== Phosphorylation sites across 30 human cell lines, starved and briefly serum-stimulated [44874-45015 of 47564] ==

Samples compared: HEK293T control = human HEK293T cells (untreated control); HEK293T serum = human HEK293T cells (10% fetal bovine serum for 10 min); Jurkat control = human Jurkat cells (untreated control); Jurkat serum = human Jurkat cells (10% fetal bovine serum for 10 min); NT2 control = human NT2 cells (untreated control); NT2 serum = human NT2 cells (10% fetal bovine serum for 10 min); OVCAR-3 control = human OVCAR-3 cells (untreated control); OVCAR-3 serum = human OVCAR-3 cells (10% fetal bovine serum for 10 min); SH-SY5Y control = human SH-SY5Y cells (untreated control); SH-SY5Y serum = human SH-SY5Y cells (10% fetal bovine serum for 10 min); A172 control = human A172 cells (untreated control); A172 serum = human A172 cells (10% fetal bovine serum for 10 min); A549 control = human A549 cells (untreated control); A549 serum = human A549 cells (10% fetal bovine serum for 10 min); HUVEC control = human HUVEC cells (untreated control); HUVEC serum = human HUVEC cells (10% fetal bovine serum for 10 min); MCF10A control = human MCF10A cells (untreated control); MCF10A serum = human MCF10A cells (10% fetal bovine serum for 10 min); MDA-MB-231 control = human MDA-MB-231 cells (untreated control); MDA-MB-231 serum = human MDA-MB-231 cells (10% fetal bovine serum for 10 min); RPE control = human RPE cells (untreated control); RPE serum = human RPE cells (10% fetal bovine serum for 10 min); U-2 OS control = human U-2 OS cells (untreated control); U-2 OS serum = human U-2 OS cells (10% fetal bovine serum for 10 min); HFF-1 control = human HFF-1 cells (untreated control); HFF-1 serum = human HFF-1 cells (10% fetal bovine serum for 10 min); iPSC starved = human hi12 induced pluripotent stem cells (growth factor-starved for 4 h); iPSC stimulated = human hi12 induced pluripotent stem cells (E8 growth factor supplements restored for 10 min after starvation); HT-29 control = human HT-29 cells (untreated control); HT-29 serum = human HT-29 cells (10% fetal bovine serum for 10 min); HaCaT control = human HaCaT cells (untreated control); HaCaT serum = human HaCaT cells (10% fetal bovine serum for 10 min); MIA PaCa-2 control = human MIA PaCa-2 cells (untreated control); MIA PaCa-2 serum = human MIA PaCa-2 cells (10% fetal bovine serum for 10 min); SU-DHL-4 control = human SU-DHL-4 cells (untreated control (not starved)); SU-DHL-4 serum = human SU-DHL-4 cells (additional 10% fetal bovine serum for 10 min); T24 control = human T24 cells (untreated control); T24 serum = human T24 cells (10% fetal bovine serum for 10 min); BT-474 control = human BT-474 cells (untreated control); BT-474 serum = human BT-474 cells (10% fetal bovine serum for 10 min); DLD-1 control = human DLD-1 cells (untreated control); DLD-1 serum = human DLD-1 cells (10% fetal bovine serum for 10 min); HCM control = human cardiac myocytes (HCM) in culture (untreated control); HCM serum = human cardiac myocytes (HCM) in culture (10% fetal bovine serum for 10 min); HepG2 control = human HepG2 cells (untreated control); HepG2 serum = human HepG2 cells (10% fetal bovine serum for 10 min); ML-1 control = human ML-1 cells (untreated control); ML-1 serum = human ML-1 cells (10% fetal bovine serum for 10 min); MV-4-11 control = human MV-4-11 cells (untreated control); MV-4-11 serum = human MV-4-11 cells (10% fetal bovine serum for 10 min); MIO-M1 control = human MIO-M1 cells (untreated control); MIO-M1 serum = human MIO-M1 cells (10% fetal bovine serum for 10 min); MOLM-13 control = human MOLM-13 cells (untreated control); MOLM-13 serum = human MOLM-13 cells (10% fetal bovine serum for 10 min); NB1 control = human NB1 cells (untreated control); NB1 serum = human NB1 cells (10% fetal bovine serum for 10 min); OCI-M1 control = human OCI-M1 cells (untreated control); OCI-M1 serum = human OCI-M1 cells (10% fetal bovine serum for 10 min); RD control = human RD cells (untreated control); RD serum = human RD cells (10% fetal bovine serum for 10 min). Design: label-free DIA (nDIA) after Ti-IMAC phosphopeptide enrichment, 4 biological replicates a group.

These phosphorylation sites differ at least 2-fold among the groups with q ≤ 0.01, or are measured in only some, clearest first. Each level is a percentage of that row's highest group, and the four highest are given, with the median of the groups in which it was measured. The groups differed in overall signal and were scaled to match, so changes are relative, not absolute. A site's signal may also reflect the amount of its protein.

* PRAG1 T386 [Q86YV5]  DLD-1 control (100), ML-1 serum (85), DLD-1 serum (72), ML-1 control (66), median of 8 (24)
* ELMO3 S332 [Q96BJ8]  HaCaT serum (100), HaCaT control (18)
* GYS1 S439 [P13807]  HCM control (100), HCM serum (83), MDA-MB-231 serum (45), MDA-MB-231 control (30), median of 8 (28)
* MAP1A S1837 [P78559]  HUVEC serum (100), HUVEC control (8)
* CABIN1 T12 [Q9Y6J0]  MV-4-11 serum (100), MV-4-11 control (80), SU-DHL-4 control (16), SU-DHL-4 serum (8)
* MCTP1 S989 [Q6DN14]  OVCAR-3 serum (100), MOLM-13 serum (75), MOLM-13 control (37), OVCAR-3 control (13)
* CC2D1B S241 [Q5T0F9]  A172 serum (100), A172 control (98), RPE serum (76), RPE control (48), median of 6 (48)
* RELCH S1104 [Q9P260]  ML-1 control (100), RD control (50), ML-1 serum (49), HCM control (48), median of 10 (41)
* RPS14 S114 [P62263]  SU-DHL-4 serum (100), MOLM-13 control (30), MOLM-13 serum (20), SU-DHL-4 control (18), median of 6 (18)
* NAB2 S266 [Q15742]  OCI-M1 serum (100), OCI-M1 control (76), ML-1 control (41), ML-1 serum (18)
* SLC35E2B S25 [P0CK96]  BT-474 serum (100), OVCAR-3 control (100), BT-474 control (84), NT2 control (61), median of 8 (54)
* DTX3L S539 [Q8TDB6]  HaCaT control (100), HaCaT serum (62), HT-29 serum (12), HT-29 control (12)
* HOOK3 Y708 [Q86VS8]  SU-DHL-4 serum (100), SU-DHL-4 control (96), NB1 control (48), NB1 serum (33), median of 6 (33)
* SYNRG S809 [Q9UMZ2]  BT-474 serum (100), BT-474 control (100), OVCAR-3 control (43), SH-SY5Y control (40), median of 6 (40)
* BIN2 S451 [Q9UBW5]  MV-4-11 serum (100), MV-4-11 control (53), MOLM-13 control (43), MOLM-13 serum (37), median of 6 (37)
* COPG2 S14 [Q9UBF2]  SH-SY5Y serum (100), SH-SY5Y control (72), iPSC stimulated (40), MOLM-13 control (32), median of 8 (13)
* IGSF9B S1202 [Q9UPX0]  SH-SY5Y control (100), SH-SY5Y serum (86), NB1 control (67), NB1 serum (40), median of 6 (40)
* MBNL1 T6 [Q9NR56]  T24 control (100), MOLM-13 serum (78), OCI-M1 control (67), MOLM-13 control (67), median of 20 (47)
* TSC1 S682 [Q92574]  Jurkat serum (100), Jurkat control (49), MDA-MB-231 control (25), MDA-MB-231 serum (24), median of 6 (24)
* CDC5L Y341 [Q99459]  Jurkat control (100), SU-DHL-4 serum (63), SU-DHL-4 control (39), MIA PaCa-2 serum (32), median of 8 (21)
* CSRP1 Y73 [P21291]  MCF10A serum (100), MCF10A control (11)
* TPR T1672 [P12270]  SH-SY5Y control (100), SH-SY5Y serum (14)
* RPL27A T86 [P46776]  ML-1 control (100), ML-1 serum (96), iPSC stimulated (90), iPSC starved (8)
* GPATCH8 Y573 [Q9UKJ3]  A172 control (100), A172 serum (9)
* ZNF703 S4 [Q9H7S9]  HEK293T control (100), HEK293T serum (8)
* CEBPZ T156 [Q03701]  SU-DHL-4 control (100), SU-DHL-4 serum (76), T24 serum (51), SH-SY5Y control (49), median of 8 (47)
* FAM135A T649 [Q9P2D6]  A549 control (100), iPSC stimulated (74), iPSC starved (51), DLD-1 control (47), median of 6 (47)
* SYMPK T20 [Q92797]  HCM serum (100), MOLM-13 control (97), MOLM-13 serum (84), HepG2 serum (79), median of 14 (44)
* LRCH1 S562 [Q9Y2L9]  HT-29 control (100), HT-29 serum (57), HCM control (28), HCM serum (18)
* WNK1 T51 [Q9H4A3]  MIA PaCa-2 control (100), MIA PaCa-2 serum (59), iPSC starved (29), iPSC stimulated (14)
* GLI3 S850 [P10071]  MDA-MB-231 serum (100), MDA-MB-231 control (13)
* PLEKHA7 S91 [Q6IQ23]  HaCaT control (100), HaCaT serum (80), OVCAR-3 serum (55), OVCAR-3 control (12)
* RASGRP2 S394 [Q7LDG7]  MOLM-13 control (100), MV-4-11 serum (100), MOLM-13 serum (94), MV-4-11 control (91), median of 6 (91)
* KDM5D S1501 [Q9BY66]  Jurkat serum (100), Jurkat control (98), iPSC starved (72), iPSC stimulated (12)
* ALKBH6 S197 [Q3KRA9]  OVCAR-3 serum (100), OVCAR-3 control (91), Jurkat control (43), MV-4-11 control (30), median of 8 (26)
* TOR1AIP1 T20 [Q5JTV8]  NB1 control (100), NB1 serum (76), BT-474 control (23), BT-474 serum (17)
* DNAJC8 S81 [O75937]  SU-DHL-4 control (100), OCI-M1 serum (77), OCI-M1 control (76), SU-DHL-4 serum (65), median of 8 (34)
* ANKHD1 S1591 [Q8IWZ3]  MIA PaCa-2 control (100), SU-DHL-4 serum (86), OVCAR-3 control (76), OVCAR-3 serum (75), median of 8 (70)
* AHRR S101 [A9YTQ3]  HFF-1 control (100), HFF-1 serum (56), HCM control (35), HCM serum (28)
* EZR Y116 [P15311]  SU-DHL-4 serum (100), SU-DHL-4 control (15)
* IFT74 S223 [Q96LB3]  OCI-M1 serum (100), OCI-M1 control (89), MV-4-11 serum (35), MV-4-11 control (34), median of 8 (31)
* CD84 Y296 [Q9UIB8]  OCI-M1 serum (100), OCI-M1 control (80), MOLM-13 control (29), MOLM-13 serum (20)
* ZNF446 T308 [Q9NWS9]  A172 serum (100), BT-474 control (87), BT-474 serum (86), A172 control (82), median of 14 (49)
* NCOR1 S1117 [O75376]  OVCAR-3 serum (100), OVCAR-3 control (11)
* NBN S447 [O60934]  MIO-M1 control (100), MIO-M1 serum (70), RD control (66), NT2 control (60), median of 14 (44)
* ZNF445 S665 [P59923]  OCI-M1 control (100), OCI-M1 serum (80), NB1 control (71), NB1 serum (69), median of 6 (69)
* PPIA T157 [P62937]  Jurkat control (100), SU-DHL-4 control (99), MV-4-11 serum (67), SU-DHL-4 serum (62), median of 10 (39)
* AP5Z1 S267 [O43299]  DLD-1 control (100), OCI-M1 serum (83), OCI-M1 control (69), DLD-1 serum (8)
* INPPL1 S1131 [O15357]  BT-474 control (100), HaCaT serum (66), BT-474 serum (46), HaCaT control (12)
* NGFR S40 [P08138]  RD control (100), RD serum (15)
* VPS13D S2864 [Q5THJ4]  HCM control (100), Jurkat serum (96), BT-474 control (83), BT-474 serum (77), median of 10 (51)
* AGTPBP1 T335 [Q9UPW5]  U-2 OS serum (100), U-2 OS control (20), iPSC starved (17), iPSC stimulated (8)
* CRYBG3 S679 [Q68DQ2]  NB1 serum (100), NB1 control (11)
* ZFHX4 T2344 [Q86UP3]  HEK293T control (100), HEK293T serum (80), SH-SY5Y serum (44), T24 control (34), median of 8 (34)
* IRS2 T965 [Q9Y4H2]  OVCAR-3 control (100), OVCAR-3 serum (10)
* TCP11L2 S31 [Q8N4U5]  HepG2 control (100), HepG2 serum (20), A549 serum (14), A549 control (14), median of 6 (14)
* OBI1 S568 [Q5W0B1]  Jurkat serum (100), SH-SY5Y serum (92), MOLM-13 control (90), Jurkat control (81), median of 8 (30)
* EMCN S247 [Q9ULC0]  HCM serum (100), HCM control (15)
* SMARCC1 T868 [Q92922]  NT2 control (100), NT2 serum (68), OCI-M1 control (56), HepG2 serum (36), median of 6 (36)
* APBA1 S285 [Q02410]  HCM control (100), HCM serum (77), SH-SY5Y serum (44), SH-SY5Y control (37), median of 10 (19)
* PPP6R1 Y700 [Q9UPN7]  BT-474 serum (100), HCM control (75), A549 serum (53), MDA-MB-231 control (49), median of 8 (41)
* TFAM S177 [Q00059]  OVCAR-3 control (100), HEK293T control (89), Jurkat control (63), NT2 control (61), median of 8 (54)
* TUT1 S133 [Q9H6E5]  SU-DHL-4 control (100), HaCaT control (68), SU-DHL-4 serum (57), HaCaT serum (17)
* CHD8 S2200 [Q9HCK8]  iPSC stimulated (100), iPSC starved (97), OCI-M1 serum (68), HepG2 serum (46), median of 6 (46)
* CIT S1331 [O14578]  HaCaT serum (100), HaCaT control (11)
* MAP7D2 S172 [Q96T17]  NB1 control (100), NB1 serum (80), HEK293T serum (16), A549 control (15), median of 6 (15)
* MARK1 S46 [Q9P0L2]  SH-SY5Y serum (100), SH-SY5Y control (96), MCF10A serum (22), MCF10A control (16)
* PPM1H T113 [Q9ULR3]  HepG2 control (100), HepG2 serum (18)
* MAMLD1 S530 [Q13495]  MDA-MB-231 control (100), RPE serum (84), RPE control (35), A172 serum (23), median of 8 (13)
* SAMHD1 S102 [Q9Y3Z3]  MV-4-11 serum (100), MV-4-11 control (86), SU-DHL-4 control (52), SU-DHL-4 serum (44), median of 6 (44)
* AKAP12 T521 [Q02952]  HFF-1 serum (100), HCM serum (99), HCM control (84), HFF-1 control (9)
* ZNF668 S359 [Q96K58]  RD serum (100), RD control (91), HEK293T control (14), HEK293T serum (11)
* PRUNE2 S1488 [Q8WUY3]  RPE serum (100), RPE control (10)
* KRT14 S51 [P02533]  HaCaT control (100), HaCaT serum (9)
* DLGAP5 S774 [Q15398]  Jurkat control (100), Jurkat serum (15)
* KLF12 S293 [Q9Y4X4]  SU-DHL-4 control (100), SU-DHL-4 serum (73), Jurkat control (21), HT-29 serum (18), median of 6 (18)
* COBLL1 S612 [Q53SF7]  HCM serum (100), HT-29 serum (92), HepG2 serum (66), HCM control (64), median of 10 (55)
* CSK S10 [P41240]  SU-DHL-4 serum (100), HUVEC control (62), A549 serum (28), OVCAR-3 control (16), median of 8 (16)
* AKNA S507 [Q7Z591]  MOLM-13 serum (100), MOLM-13 control (80), MV-4-11 serum (16), MV-4-11 control (9)
* MDC1 S641 [Q14676]  SH-SY5Y serum (100), SH-SY5Y control (89), DLD-1 serum (59), Jurkat serum (57), median of 8 (47)
* ATP6V0D1 S63 [P61421]  OCI-M1 control (100), OCI-M1 serum (94), MOLM-13 serum (46), MOLM-13 control (43), median of 8 (37)
* GOLGA8R S185 [I6L899]  ML-1 serum (100), MOLM-13 control (33), MV-4-11 serum (31), ML-1 control (26), median of 6 (26)
* KRT8 T305 [P05787]  BT-474 control (100), HT-29 serum (96), HT-29 control (68), BT-474 serum (12)
* TXNDC17 T95 [Q9BRA2]  MOLM-13 serum (100), MOLM-13 control (93), OCI-M1 control (57), OCI-M1 serum (11)
* PSMA2 S16 [P25787]  HepG2 control (100), A549 control (66), MCF10A control (64), HepG2 serum (58), median of 16 (33)
* DLG5 S1093 [Q8TDM6]  HaCaT control (100), HaCaT serum (40), HT-29 control (31), HT-29 serum (14)
* IRS1 S1131 [P35568]  BT-474 serum (100), BT-474 control (89), Jurkat control (25), Jurkat serum (12)
* CLIP2 S190 [Q9UDT6]  ML-1 control (100), A172 control (67), A172 serum (9), ML-1 serum (8)
* AHSA1 T167 [O95433]  U-2 OS control (100), MIO-M1 serum (23), MV-4-11 control (22), MIO-M1 control (13), median of 6 (13)
* DHX38 Y222 [Q92620]  HCM control (100), HCM serum (12)
* UBE2E1 S2 [P51965]  OVCAR-3 control (100), OVCAR-3 serum (86), HEK293T control (69), Jurkat control (54), median of 6 (54)
* RACK1 S110 [P63244]  MOLM-13 control (100), MOLM-13 serum (93), MV-4-11 control (35), MV-4-11 serum (32), median of 6 (32)
* ACSS2 S431 [Q9NR19]  MOLM-13 serum (100), MOLM-13 control (47), OCI-M1 control (20), OCI-M1 serum (16)
* TEP1 T2511 [Q99973]  HUVEC control (100), HUVEC serum (63), U-2 OS control (61), U-2 OS serum (9)
* RBL1 S787 [P28749]  MOLM-13 control (100), MOLM-13 serum (74), OCI-M1 serum (47), SU-DHL-4 control (42), median of 6 (42)
* ROBO1 T1545 [Q9Y6N7]  HFF-1 serum (100), HFF-1 control (20), NB1 control (14), NB1 serum (14)
* AGFG2 S85 [O95081]  HepG2 serum (100), HepG2 control (10)
* USP10 S253 [Q14694]  SU-DHL-4 control (100), SU-DHL-4 serum (9)
* MYH9 Y193 [P35579]  HFF-1 control (100), HFF-1 serum (97), SU-DHL-4 control (23), SU-DHL-4 serum (10)
* NAV2 S1640 [Q8IVL1]  RD control (100), RD serum (93), MIO-M1 serum (29), MIO-M1 control (25)
* BCL11A S337 [Q9H165]  MOLM-13 control (100), NB1 serum (73), MOLM-13 serum (73), Jurkat serum (52), median of 8 (50)
* CEP112 S210 [Q8N8E3]  U-2 OS serum (100), U-2 OS control (49), RD serum (38), HEK293T serum (38), median of 10 (29)
* SRRT S422 [Q9BXP5]  MOLM-13 control (100), MOLM-13 serum (75), OCI-M1 serum (58), MV-4-11 control (51), median of 10 (35)
* FLNB Y2276 [O75369]  HUVEC serum (100), HUVEC control (18)
* WDR20 T401 [Q8TBZ3]  RD control (100), RD serum (57), MIA PaCa-2 serum (28), MIA PaCa-2 control (23)
* CDK1 T47 [P06493]  iPSC stimulated (100), iPSC starved (16)
* NET1 S51 [Q7Z628]  HEK293T control (100), HEK293T serum (25)
* AEBP2 S167 [Q6ZN18]  NT2 control (100), iPSC starved (92), NT2 serum (72), iPSC stimulated (63), median of 6 (63)
* CEP350 S2334 [Q5VT06]  MDA-MB-231 serum (100), MDA-MB-231 control (11)
* PELP1 T745 [Q8IZL8]  iPSC starved (100), MIA PaCa-2 serum (99), MCF10A control (99), A549 control (97), median of 60 (50)
* TEX2 S802 [Q8IWB9]  Jurkat control (100), HCM serum (88), Jurkat serum (79), A172 serum (46), median of 6 (46)
* MARK2 T42 [Q7KZI7]  iPSC stimulated (100), OVCAR-3 serum (54), MOLM-13 serum (35), HaCaT serum (29), median of 12 (19)
* RANBP2 S1337 [P49792]  HUVEC serum (100), HUVEC control (48), HepG2 control (48), HEK293T control (20), median of 6 (20)
* DGKZ S635 [Q13574]  HaCaT serum (100), HaCaT control (10)
* PRKDC T2949 [P78527]  MV-4-11 serum (100), SU-DHL-4 control (89), OCI-M1 serum (88), MV-4-11 control (85), median of 8 (39)
* HERVK_113 S182 [P62684]  NT2 control (100), NT2 serum (46), iPSC starved (18), iPSC stimulated (12)
* PHACTR1 S237 [Q9C0D0]  OCI-M1 control (100), OCI-M1 serum (93), SH-SY5Y control (50), MIO-M1 control (46), median of 10 (36)
* CDS1 T54 [Q92903]  OVCAR-3 serum (100), OVCAR-3 control (54), DLD-1 control (24), DLD-1 serum (16)
* CCAR2 T464 [Q8N163]  RD serum (100), iPSC starved (80), Jurkat control (74), U-2 OS serum (68), median of 12 (46)
* CLIP4 S610 [Q8N3C7]  OVCAR-3 control (100), OVCAR-3 serum (9)
* SPTBN4 S2236 [Q9H254]  HEK293T serum (100), NB1 serum (82), HEK293T control (65), NB1 control (39), median of 6 (39)
* AARS1 S867 [P49588]  MV-4-11 control (100), MOLM-13 serum (91), OCI-M1 serum (90), MV-4-11 serum (85), median of 14 (46)
* UTP18 S55 [Q9Y5J1]  DLD-1 serum (100), DLD-1 control (10)
* EEF2 T484 [P13639]  MOLM-13 serum (100), MOLM-13 control (67), MV-4-11 control (23), MV-4-11 serum (22)
* DDX42 S705 [Q86XP3]  HCM control (100), ML-1 control (63), HCM serum (44), ML-1 serum (9)
* CORO1B T439 [Q9BR76]  BT-474 serum (100), DLD-1 control (36), DLD-1 serum (23), HaCaT serum (17), median of 8 (15)
* NUP85 S223 [Q9BW27]  SU-DHL-4 control (100), HepG2 control (48), OCI-M1 control (41), SU-DHL-4 serum (38), median of 10 (28)
* ZNF638 Y674 [Q14966]  U-2 OS serum (100), U-2 OS control (10)
* ANKRD33B S331 [A6NCL7]  OVCAR-3 control (100), iPSC starved (76), OVCAR-3 serum (62), iPSC stimulated (45), median of 6 (45)
* ASXL2 S517 [Q76L83]  HT-29 control (100), HT-29 serum (55), RD control (17), RD serum (8)
* BTBD10 S13 [Q9BSF8]  Jurkat serum (100), Jurkat control (41), SH-SY5Y control (36), SH-SY5Y serum (11)
* LYST S629 [Q99698]  MOLM-13 control (100), MOLM-13 serum (95), MV-4-11 serum (26), MV-4-11 control (18)
* HCK S45 [P08631]  MOLM-13 control (100), MV-4-11 control (72), MV-4-11 serum (71), MOLM-13 serum (8)
* RFX7 S524 [Q2KHR2]  MCF10A serum (100), MCF10A control (14)
* GTPBP6 Y426 [O43824]  HepG2 serum (100), ML-1 control (79), ML-1 serum (48), DLD-1 serum (23), median of 8 (16)
* CCDC88A S1834 [Q3V6T2]  MIO-M1 serum (100), MIO-M1 control (92), MIA PaCa-2 serum (47), A549 serum (17), median of 6 (17)
* CLHC1 Y112 [Q8NHS4]  A172 control (100), A172 serum (9)
* DLL3 T532 [Q9NYJ7]  NB1 control (100), NB1 serum (96), SH-SY5Y control (43), SH-SY5Y serum (39)
* AKR1C3 S32 [P42330]  A549 serum (100), A549 control (21)
* FAM120A S408 [Q9NZB2]  MV-4-11 control (100), MV-4-11 serum (12)
* TET3 T816 [O43151]  OCI-M1 control (100), OCI-M1 serum (74), MOLM-13 serum (28), MOLM-13 control (14)
* AP1B1 S899 [Q10567]  MOLM-13 serum (100), MOLM-13 control (15)